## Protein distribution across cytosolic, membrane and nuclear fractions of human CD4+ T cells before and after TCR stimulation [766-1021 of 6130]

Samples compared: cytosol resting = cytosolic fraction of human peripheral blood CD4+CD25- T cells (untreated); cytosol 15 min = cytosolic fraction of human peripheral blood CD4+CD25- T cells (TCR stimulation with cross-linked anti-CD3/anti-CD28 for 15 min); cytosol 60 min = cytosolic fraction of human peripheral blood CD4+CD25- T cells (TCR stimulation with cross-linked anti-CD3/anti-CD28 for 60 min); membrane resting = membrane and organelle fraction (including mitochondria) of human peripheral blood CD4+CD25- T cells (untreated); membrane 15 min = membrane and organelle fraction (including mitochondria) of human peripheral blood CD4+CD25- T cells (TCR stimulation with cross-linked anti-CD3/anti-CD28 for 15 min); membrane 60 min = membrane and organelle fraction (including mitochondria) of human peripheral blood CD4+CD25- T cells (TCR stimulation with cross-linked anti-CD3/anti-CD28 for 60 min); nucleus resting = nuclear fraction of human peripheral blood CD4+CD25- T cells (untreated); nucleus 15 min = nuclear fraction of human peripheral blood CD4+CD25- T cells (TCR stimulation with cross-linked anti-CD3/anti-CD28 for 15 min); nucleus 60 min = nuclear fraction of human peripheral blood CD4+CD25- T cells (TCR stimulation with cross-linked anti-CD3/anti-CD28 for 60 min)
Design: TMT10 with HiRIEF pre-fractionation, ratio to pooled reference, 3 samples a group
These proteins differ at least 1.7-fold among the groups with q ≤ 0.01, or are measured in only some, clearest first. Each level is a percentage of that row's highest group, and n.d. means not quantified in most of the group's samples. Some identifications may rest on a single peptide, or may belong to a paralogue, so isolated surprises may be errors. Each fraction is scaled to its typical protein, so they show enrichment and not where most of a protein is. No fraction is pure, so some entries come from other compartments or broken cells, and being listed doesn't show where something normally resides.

Symbol	Name	cytosol resting	cytosol 15 min	cytosol 60 min	membrane resting	membrane 15 min	membrane 60 min	nucleus resting	nucleus 15 min	nucleus 60 min
ACAD9	Complex I assembly factor ACAD9, mitochondrial	16	17	16	100	91	97	41	42	29
SURF4	Surfeit locus protein 4	12	13	13	86	91	100	37	36	21
FGFR1OP2	FGFR1 oncogene partner 2	15	14	16	36	34	39	91	82	100
HPRT1	Hypoxanthine-guanine phosphoribosyltransferase	91	100	91	25	27	21	18	17	22
RAPGEF1	Rap guanine nucleotide exchange factor 1	89	100	88	29	27	25	19	19	25
KMT2D	Histone-lysine N-methyltransferase 2D	17	15	17	19	20	24	78	64	100
COX5A	Cytochrome c oxidase subunit 5A, mitochondrial	14	14	14	86	84	100	31	31	25
PRDX2	Peroxiredoxin-2	99	100	99	32	30	28	18	20	21
RANBP2	E3 SUMO-protein ligase RanBP2	13	13	12	18	18	19	100	80	93
SUDS3	Sin3 histone deacetylase corepressor complex component SDS3	11	12	13	30	30	34	90	85	100
KDSR	3-ketodihydrosphingosine reductase	15	15	15	100	90	100	37	40	25
SMARCA4	SWI/SNF related, matrix associated, actin dependent regulator of chromatin, subfamily a, member 4	17	16	16	32	32	33	94	74	100
GALK2	N-acetylgalactosamine kinase	100	99	95	25	26	19	17	21	22
CPSF4	Cleavage and polyadenylation specificity factor subunit 4	13	12	12	21	27	22	90	81	100
SQOR	Sulfide:quinone oxidoreductase, mitochondrial	20	20	19	89	87	100	40	41	31
NUP160	nucleoporin 160	11	12	11	13	14	13	100	77	99
DUT	Deoxyuridine 5'-triphosphate nucleotidohydrolase, mitochondrial	8	8	8	87	83	100	27	36	25
SLC25A24	Mitochondrial adenyl nucleotide antiporter SLC25A24	16	17	16	83	90	100	39	37	27
MTRFR	Mitochondrial translation release factor in rescue	10	13	12	38	32	36	92	81	100
ADD1	Alpha-adducin	21	23	26	18	18	18	92	79	100
FBXO3	F-box only protein 3	94	100	94	29	29	22	19	18	19
PELP1	Proline-, glutamic acid- and leucine-rich protein 1	13	14	15	17	18	20	89	74	100
ENDOD1	Endonuclease domain-containing 1 protein	15	17	15	83	91	100	28	32	17
CPPED1	Serine/threonine-protein phosphatase CPPED1	97	100	93	26	25	20	18	18	19
YWHAB	14-3-3 protein beta/alpha	99	100	90	29	30	24	17	17	21
ADSS2	Adenylosuccinate synthetase isozyme 2	95	97	100	24	23	18	22	22	25
MGA	MGA, MAX dimerization protein	14	12	13	14	15	15	89	74	100
MOCS3	Adenylyltransferase and sulfurtransferase MOCS3	100	98	100	25	24	19	14	21	22
PPA1	Inorganic pyrophosphatase	95	100	98	26	27	19	18	19	22
UBE2N	Ubiquitin-conjugating enzyme E2 N	98	100	97	23	23	18	22	18	25
TMEM189	transmembrane protein 189	9	12	8	80	91	100	29	35	10
ACO2	Aconitate hydratase, mitochondrial	18	18	19	94	94	100	36	36	31
ESD	S-formylglutathione hydrolase	97	96	100	25	25	20	19	19	20
HLA-F	HLA class I histocompatibility antigen, alpha chain F	17	15	15	89	94	100	42	46	35
HNRNPA1	Heterogeneous nuclear ribonucleoprotein A1	11	11	11	24	24	26	100	77	97
ZC3H10	Zinc finger CCCH domain-containing protein 10	12	11	12	27	28	32	100	79	96
SEL1L	Protein sel-1 homolog 1	16	16	18	94	88	100	54	49	53
GATAD1	GATA zinc finger domain-containing protein 1	11	11	10	12	13	13	75	56	100
NUP42	Nucleoporin NUP42	11	10	11	12	13	11	100	79	92
PHB1	Prohibitin 1	19	21	20	89	84	100	41	41	31
INTS9	Integrator complex subunit 9	16	15	14	17	18	19	75	73	100
FBXO28	F-box only protein 28	15	14	16	12	13	12	76	82	100
TRMT61B	tRNA (adenine(58)-N(1))-methyltransferase, mitochondrial	10	11	11	89	81	100	42	43	42
PRPF4	U4/U6 small nuclear ribonucleoprotein Prp4	18	17	16	27	28	29	77	78	100
LTA4H	Leukotriene A-4 hydrolase	100	100	99	24	24	18	21	19	25
MRPL51	Large ribosomal subunit protein mL51	12	11	11	80	72	100	39	41	27
HSPE1	10 kDa heat shock protein, mitochondrial	19	20	19	100	85	95	28	29	17
PRC1	protein regulator of cytokinesis 1	9	9	8	26	26	33	75	76	100
SATB1	DNA-binding protein SATB1	10	11	11	23	24	27	79	82	100
POLR2B	polymerase (RNA) II subunit B	23	23	24	18	19	19	98	76	100
RWDD1	RWD domain-containing protein 1	97	100	100	21	18	13	16	12	21
CLCC1	Chloride channel CLIC-like protein 1	19	19	20	98	94	100	50	50	36
NQO2	NAD(P)H quinone dehydrogenase 2	96	100	96	27	28	22	16	18	21
HNRNPA3	Heterogeneous nuclear ribonucleoprotein A3	11	11	12	25	24	28	100	74	98
TMED2	Transmembrane emp24 domain-containing protein 2	16	17	19	94	82	100	44	46	39
ALG5	Dolichyl-phosphate beta-glucosyltransferase	15	17	14	92	92	100	34	34	22
SSR1	signal sequence receptor subunit 1	17	15	18	87	88	100	41	39	26
INPP4B	Inositol polyphosphate 4-phosphatase type II	100	98	98	27	27	21	22	19	22
SERPINB6	serpin family B member 6	96	100	97	28	27	22	17	19	21
NDUFAB1	Acyl carrier protein, mitochondrial	10	11	12	100	83	94	36	39	27
IPCEF1	interaction protein for cytohesin exchange factors 1	95	100	99	27	26	23	19	21	24
GPHN	Gephyrin	100	93	98	27	29	23	19	20	27
ENO3	Beta-enolase	99	100	84	20	17	12	17	14	15
NDUFA2	NADH dehydrogenase [ubiquinone] 1 alpha subcomplex subunit 2	18	19	20	94	90	100	38	41	37
MAPKAPK5	mitogen-activated protein kinase-activated protein kinase 5	98	100	92	26	26	21	12	13	13
PFN1	Profilin-1	100	100	96	24	25	19	20	20	24
SAP30	Histone deacetylase complex subunit SAP30	11	10	10	26	21	22	92	78	100
PSMD5	26S proteasome non-ATPase regulatory subunit 5	97	99	100	26	25	21	18	18	20
UNC93B1	Protein unc-93 homolog B1	6	8	9	96	79	100	20	34	23
NUTF2	Nuclear transport factor 2	92	100	97	21	21	16	20	17	22
SLC25A6	ADP/ATP translocase 3	14	13	13	89	81	100	46	46	47
SRSF10	Serine/arginine-rich splicing factor 10	10	8	9	23	24	27	97	85	100
RNF2	E3 ubiquitin-protein ligase RING2	14	14	14	19	19	20	71	75	100
OPA1	Dynamin-like GTPase OPA1, mitochondrial	18	16	16	85	91	100	38	39	29
CHMP4B	Charged multivesicular body protein 4b	100	97	98	39	42	37	20	22	25
DLD	Dihydrolipoyl dehydrogenase, mitochondrial	18	19	18	88	87	100	36	39	30
DCP2	m7GpppN-mRNA hydrolase	15	15	13	15	16	17	70	64	100
CETN2	Centrin-2	14	14	14	12	13	14	86	93	100
TMED10	Transmembrane emp24 domain-containing protein 10	20	18	20	98	87	100	38	38	27
SUMO1	Small ubiquitin-related modifier 1	16	17	16	20	20	20	82	84	100
MMS19	MMS19 nucleotide excision repair protein homolog	100	95	100	26	24	21	21	18	28
PDCD4	Programmed cell death protein 4	100	99	95	27	26	24	17	18	21
PYCARD	Apoptosis-associated speck-like protein containing a CARD	100	100	95	22	23	16	25	25	39
PARP16	Protein mono-ADP-ribosyltransferase PARP16	16	18	17	94	93	100	45	40	31
SPTY2D1	Protein SPT2 homolog	15	17	14	27	29	30	89	71	100
NFXL1	NF-X1-type zinc finger protein NFXL1	20	17	17	88	84	100	70	60	68
C8orf82	UPF0598 protein C8orf82	15	13	13	97	88	100	36	44	32
SPAG9	C-Jun-amino-terminal kinase-interacting protein 4	100	99	98	27	25	20	18	18	22
ZFP64	Zinc finger protein 64	15	14	14	18	21	21	75	85	100
PDCL3	Phosducin-like protein 3	96	100	99	25	23	21	13	16	17
MMAB	Corrinoid adenosyltransferase MMAB	12	13	12	92	86	100	38	44	30
PRDX1	Peroxiredoxin-1	95	100	97	34	34	28	21	21	24
PDCD6IP	Programmed cell death 6-interacting protein	98	100	95	25	27	19	21	20	26
NDUFA4	Cytochrome c oxidase subunit NDUFA4	15	16	16	85	86	100	36	40	26
IGBP1	Immunoglobulin-binding protein 1	100	99	97	26	27	20	20	19	20
ZCCHC8	Zinc finger CCHC domain-containing protein 8	15	17	19	42	46	53	98	78	100
WDR75	WD repeat-containing protein 75	16	17	14	14	14	15	96	76	100
TSG101	tumor susceptibility 101	96	100	95	34	33	31	20	23	25
CPSF2	Cleavage and polyadenylation specificity factor subunit 2	14	14	15	21	23	23	80	75	100
GFER	FAD-linked sulfhydryl oxidase ALR	13	13	13	100	97	96	37	37	20
ACAP2	Arf-GAP with coiled-coil, ANK repeat and PH domain-containing protein 2	99	100	99	27	27	21	19	19	26
NDUFS1	NADH-ubiquinone oxidoreductase 75 kDa subunit, mitochondrial	20	20	20	100	96	98	46	42	38
MRPS11	Small ribosomal subunit protein uS11m	11	16	14	85	78	100	49	53	51
SMIM12	Small integral membrane protein 12	11	13	13	90	86	100	40	47	25
ATIC	Bifunctional purine biosynthesis protein ATIC	99	100	100	25	26	19	21	20	24
SGF29	SAGA-associated factor 29	15	15	15	20	21	22	73	75	100
PARVG	Gamma-parvin	100	99	98	27	25	21	17	17	16
CLIC1	Chloride intracellular channel protein 1	99	100	96	23	23	17	20	16	26
ACAT1	Acetyl-CoA acetyltransferase, mitochondrial	13	14	15	87	89	100	35	37	28
CNNM3	Metal transporter CNNM3	16	17	17	88	96	100	37	37	26
MRPL42	mitochondrial ribosomal protein L42	17	17	18	95	85	100	43	45	31
HSPA14	Heat shock 70 kDa protein 14	98	98	100	30	30	24	22	18	21
DLGAP4	Disks large-associated protein 4	98	100	94	26	24	21	16	18	20
ALDOA	aldolase, fructose-bisphosphate A	99	100	100	30	30	23	22	20	26
DDI2	Protein DDI1 homolog 2	94	99	100	33	32	29	21	21	24
BOD1L1	Biorientation of chromosomes in cell division protein 1-like 1	13	14	14	27	28	34	80	90	100
CLPTM1L	Lipid scramblase CLPTM1L	17	17	18	87	89	100	32	37	22
DLST	Dihydrolipoyllysine-residue succinyltransferase component of 2-oxoglutarate dehydrogenase complex, mitochondrial	19	19	19	88	83	100	38	40	32
FNTA	Protein farnesyltransferase/geranylgeranyltransferase type-1 subunit alpha	100	96	95	20	18	14	16	13	15
FASTKD5	FAST kinase domain-containing protein 5, mitochondrial	14	13	13	89	87	100	34	36	27
TASOR2	Protein TASOR 2	13	13	12	12	12	13	70	58	100
ACSL3	Fatty acid CoA ligase Acsl3	19	18	20	93	94	100	44	46	38
GOLGA2	golgin A2	15	17	17	85	85	100	55	53	54
NDUFV1	NADH dehydrogenase [ubiquinone] flavoprotein 1, mitochondrial	19	18	18	93	90	100	40	40	30
SEPT7	septin 7	89	100	86	23	18	17	15	19	12
HADHA	Trifunctional enzyme subunit alpha, mitochondrial	20	21	21	99	92	100	56	56	53
GTF3C1	General transcription factor 3C polypeptide 1	14	13	13	20	20	20	81	57	100
NIPSNAP3A	Protein NipSnap homolog 3A	12	13	11	100	82	92	26	30	18
PSME1	Proteasome activator complex subunit 1	97	100	98	32	31	29	19	19	19
NEK9	Serine/threonine-protein kinase Nek9	100	98	99	26	27	20	20	22	23
CORO2A	Coronin-2A	15	14	15	21	22	20	65	61	100
POLR2J3	DNA-directed RNA polymerase II subunit RPB11-b2	18	19	20	18	20	21	95	79	100
MRPS31	Small ribosomal subunit protein mS31	15	15	12	82	86	100	40	38	29
HSPD1	60 kDa heat shock protein, mitochondrial	19	20	20	98	97	100	41	38	30
FRYL	Protein furry homolog-like	100	99	96	28	27	22	23	21	27
INIP	SOSS complex subunit C	14	13	14	22	22	24	91	81	100
FTL	Ferritin light chain	97	88	100	28	31	21	21	19	19
P4HA1	Prolyl 4-hydroxylase subunit alpha-1	18	17	17	90	87	100	34	42	31
CARS1	Cysteine--tRNA ligase, cytoplasmic	100	100	99	28	28	21	18	18	24
ARF5	ADP-ribosylation factor 5	100	100	99	52	48	45	20	23	21
TM9SF2	Transmembrane 9 superfamily member 2	15	16	19	89	90	100	43	44	36
TAF10	TATA-box binding protein associated factor 10	10	10	9	13	16	14	100	76	96
GOLGA5	Golgin subfamily A member 5	20	20	19	85	85	100	35	36	27
PAICS	phosphoribosylaminoimidazole carboxylase	100	100	100	27	26	21	22	22	23
RETREG2	Reticulophagy regulator 2	14	11	13	82	74	100	43	42	35
IARS2	Isoleucine--tRNA ligase, mitochondrial	20	20	21	93	91	100	37	37	30
C18orf32	UPF0729 protein C18orf32	14	13	14	87	93	100	36	41	29
SLC25A12	Electrogenic aspartate/glutamate antiporter SLC25A12, mitochondrial	17	18	17	93	88	100	45	43	35
HIBADH	3-hydroxyisobutyrate dehydrogenase, mitochondrial	19	19	21	90	90	100	34	34	23
ELP1	Elongator complex protein 1	96	100	100	27	27	22	20	20	24
TTC39C	Tetratricopeptide repeat protein 39C	96	100	97	26	26	20	19	16	18
STAT5A	signal transducer and activator of transcription 5A	93	98	100	30	28	23	20	19	25
NFYC	Nuclear transcription factor Y subunit gamma	17	16	17	22	22	22	74	77	100
VAPB	Vesicle-associated membrane protein-associated protein B/C	16	17	17	96	86	100	55	50	42
EFL1	Elongation factor-like GTPase 1	97	97	100	26	24	21	21	22	23
PEBP1	Phosphatidylethanolamine-binding protein 1	94	100	97	24	24	17	17	17	25
RFTN1	Raftlin	18	18	21	94	84	100	42	44	34
SCARB2	Lysosome membrane protein 2	14	14	16	87	90	100	36	37	33
PDS5A	Sister chromatid cohesion protein PDS5 homolog A	17	17	17	38	38	43	83	71	100
PHB2	Prohibitin-2	22	22	22	93	89	100	42	43	35
EIF3J	Eukaryotic translation initiation factor 3 subunit J	100	99	96	30	29	25	20	21	21
INO80C	INO80 complex subunit C	20	19	21	13	15	15	79	69	100
HTATIP2	Protein HTATIP2	21	22	21	94	85	100	36	38	28
ADA	Adenosine deaminase	99	98	100	32	32	26	20	24	25
FAM162A	family with sequence similarity 162 member A	16	16	15	94	84	100	39	36	23
UBL4A	Ubiquitin-like protein 4A	100	98	96	48	45	40	22	23	20
INTS5	Integrator complex subunit 5	12	13	14	21	20	24	76	67	100
NDUFV2	NADH dehydrogenase [ubiquinone] flavoprotein 2, mitochondrial	17	20	17	97	92	100	41	38	31
NUP107	Nuclear pore complex protein Nup107	15	13	13	13	13	13	86	80	100
ZFR	Zinc finger RNA-binding protein	12	12	11	20	21	22	97	79	100
ZNF740	Zinc finger protein 740	14	15	13	14	16	18	100	99	92
SETD1A	Histone-lysine N-methyltransferase SETD1A	16	16	17	31	32	36	80	73	100
EPHX2	Bifunctional epoxide hydrolase 2	97	100	95	27	27	22	18	17	20
MSL3	male-specific lethal 3 homolog (Drosophila)	12	16	13	13	15	16	93	93	100
RIGI	Antiviral innate immune response receptor RIG-I	96	100	96	27	25	22	22	22	24
YEATS4	YEATS domain-containing protein 4	18	18	19	16	16	15	79	67	100
OPTN	Optineurin	95	100	91	26	26	22	22	22	25
CYLD	Ubiquitin carboxyl-terminal hydrolase CYLD	92	100	93	28	27	23	21	23	24
NR2C2	Nuclear receptor subfamily 2 group C member 2	10	9	11	10	11	11	100	69	89
SLC25A5	ADP/ATP translocase 2	22	22	20	89	82	100	57	54	52
TOMM22	Mitochondrial import receptor subunit TOM22 homolog	12	12	13	92	74	100	43	45	37
POLR1G	DNA-directed RNA polymerase I subunit RPA34	14	12	10	15	14	17	80	84	100
SCP2	Sterol carrier protein 2	18	18	18	100	93	91	35	34	26
CHORDC1	Cysteine and histidine-rich domain-containing protein 1	96	97	100	26	25	21	19	19	21
UBR4	E3 ubiquitin-protein ligase UBR4	99	100	99	29	27	21	24	23	30
RABGGTA	Geranylgeranyl transferase type-2 subunit alpha	100	99	99	25	24	21	22	20	25
JUNB	Transcription factor JunB	10	11	11	20	21	25	61	54	100
BBX	HMG box transcription factor BBX	17	16	16	32	33	35	76	78	100
CIR1	Corepressor interacting with RBPJ 1	17	16	17	35	36	36	88	88	100
OTULIN	Ubiquitin thioesterase otulin	97	100	95	27	25	19	17	15	16
ZCCHC9	Zinc finger CCHC domain-containing protein 9	12	13	13	12	11	12	94	73	100
IQGAP1	Ras GTPase-activating-like protein IQGAP1	100	99	98	28	29	23	22	21	28
HIRA	Protein HIRA	9	10	9	9	11	10	73	62	100
ADH5	Alcohol dehydrogenase class-3	96	100	93	24	25	19	25	20	27
NDUFAF7	Protein arginine methyltransferase NDUFAF7, mitochondrial	16	16	15	90	87	100	33	36	25
PHRF1	PHD and ring finger domains 1	16	17	16	26	26	27	84	74	100
USP9X	Ubiquitin carboxyl-terminal hydrolase 9X	98	100	100	30	30	25	24	22	25
LDAH	Lipid droplet-associated hydrolase	16	19	19	92	84	100	36	34	22
VPS8	Vacuolar protein sorting-associated protein 8 homolog	100	98	96	35	36	33	26	23	23
CAAP1	Caspase activity and apoptosis inhibitor 1	15	16	17	31	34	34	100	100	100
ANKRD44	Serine/threonine-protein phosphatase 6 regulatory ankyrin repeat subunit B	98	96	100	25	26	21	21	22	24
MRPS26	Small ribosomal subunit protein mS26	21	19	17	93	79	100	47	45	43
SCAP	Sterol regulatory element-binding protein cleavage-activating protein	15	17	16	85	84	100	41	42	31
HNRNPUL2	Heterogeneous nuclear ribonucleoprotein U-like protein 2	11	11	12	24	22	27	95	79	100
CPOX	coproporphyrinogen oxidase	19	18	17	91	90	100	33	39	25
SF3B5	Splicing factor 3B subunit 5	15	15	15	39	32	41	98	77	100
PFKL	ATP-dependent 6-phosphofructokinase, liver type	96	100	100	26	25	20	27	25	34
ATP5F1C	ATP synthase F(1) complex subunit gamma, mitochondrial	15	16	17	85	83	100	38	37	30
SIRT3	NAD-dependent protein deacetylase sirtuin-3, mitochondrial	17	22	20	99	98	100	51	52	46
TSC22D4	TSC22 domain family protein 4	95	98	100	23	22	17	20	19	23
LEMD2	LEM domain-containing protein 2	15	19	18	46	49	58	72	71	100
EMG1	Ribosomal RNA small subunit methyltransferase NEP1	13	12	13	15	16	15	69	75	100
TMED9	Transmembrane emp24 domain-containing protein 9	19	19	20	91	92	100	43	42	33
DGKA	Diacylglycerol kinase alpha	98	100	94	29	28	25	19	21	21
TRA2A	Transformer-2 protein homolog alpha	9	10	9	15	19	19	93	73	100
CHD4	Chromodomain-helicase-DNA-binding protein 4	15	17	16	29	28	32	93	67	100
CNDP2	Cytosolic non-specific dipeptidase	95	100	94	29	29	24	22	21	27
POLR2M	polymerase (RNA) II subunit M	99	100	98	22	22	14	11	10	11
SERPINB1	Leukocyte elastase inhibitor	96	100	99	26	25	21	22	22	27
SRBD1	S1 RNA-binding domain-containing protein 1	16	15	16	38	40	43	70	68	100
ZBTB40	Zinc finger and BTB domain-containing protein 40	14	14	13	16	17	16	75	66	100
RPS19BP1	Active regulator of SIRT1	11	12	10	9	11	10	73	60	100
CPSF3	Cleavage and polyadenylation specificity factor subunit 3	19	17	17	26	29	30	79	67	100
CCDC43	Coiled-coil domain-containing protein 43	99	100	100	31	30	26	18	22	22
ATP5PO	ATP synthase peripheral stalk subunit OSCP, mitochondrial	20	21	22	99	84	100	45	44	37
NFIA	nuclear factor I A	12	14	15	14	14	15	79	100	96
RNF130	E3 ubiquitin-protein ligase RNF130	92	100	93	26	24	17	11	13	11
ARID5A	AT-rich interactive domain-containing protein 5A	15	13	15	29	27	31	97	79	100
PHYKPL	5-phosphohydroxy-L-lysine phospho-lyase	100	100	100	30	31	24	21	20	26
AASDHPPT	L-aminoadipate-semialdehyde dehydrogenase-phosphopantetheinyl transferase	100	100	99	27	26	21	20	18	19
TRBV6-1	T cell receptor beta variable 6-1	17	16	18	100	84	97	40	49	42
TP53RK	EKC/KEOPS complex subunit TP53RK	99	99	100	39	41	43	21	24	20
ATAD2B	ATPase family AAA domain-containing protein 2B	14	10	10	11	11	11	75	63	100
MAP2K2	Dual specificity mitogen-activated protein kinase kinase 2	98	100	99	23	23	17	10	12	13
HEBP2	Heme-binding protein 2	96	96	100	25	27	19	24	19	25
HNRNPH3	Heterogeneous nuclear ribonucleoprotein H3	9	9	10	21	19	24	100	82	95
HERC4	Probable E3 ubiquitin-protein ligase HERC4	94	97	100	26	26	21	19	20	21
FHL1	four and a half LIM domains 1	96	100	100	25	24	20	23	20	25
MUL1	Mitochondrial ubiquitin ligase activator of NFKB 1	18	17	18	91	85	100	42	52	36
MRPS5	Small ribosomal subunit protein uS5m	15	15	15	91	86	100	37	44	34
APAF1	apoptotic peptidase activating factor 1	98	100	99	29	29	26	21	22	22
FAHD1	Oxaloacetate tautomerase FAHD1, mitochondrial	16	15	19	100	87	93	33	34	30
STING1	Stimulator of interferon genes protein	17	16	19	93	91	100	37	39	28
MTURN	maturin, neural progenitor differentiation regulator homolog (Xenopus)	90	100	96	24	22	17	9	12	8
SF3B1	Splicing factor 3B subunit 1	19	18	19	41	39	44	88	73	100
EIF5A	Eukaryotic translation initiation factor 5A-1	99	100	100	48	49	43	23	24	21
RAP1GDS1	Rap1 GTPase-GDP dissociation stimulator 1	100	99	89	24	26	19	21	22	28
ACOT13	Acyl-coenzyme A thioesterase 13	20	23	22	97	94	100	43	44	32
OAT	Ornithine aminotransferase, mitochondrial	13	17	18	100	100	86	41	37	29
PNP	Purine nucleoside phosphorylase	98	99	100	26	27	22	24	22	29
TES	Testin	99	100	99	27	27	21	27	25	31
POLDIP2	polymerase (DNA) delta interacting protein 2	19	18	18	94	84	100	42	41	32
GALNT2	Polypeptide N-acetylgalactosaminyltransferase 2	16	17	18	86	89	100	40	36	41
ACSL5	acyl-CoA synthetase long-chain family member 5	18	19	17	87	79	100	34	41	24
MEAF6	Chromatin modification-related protein MEAF6	16	17	17	14	14	16	93	81	100
UBTF	Nucleolar transcription factor 1	14	15	15	15	16	16	68	69	100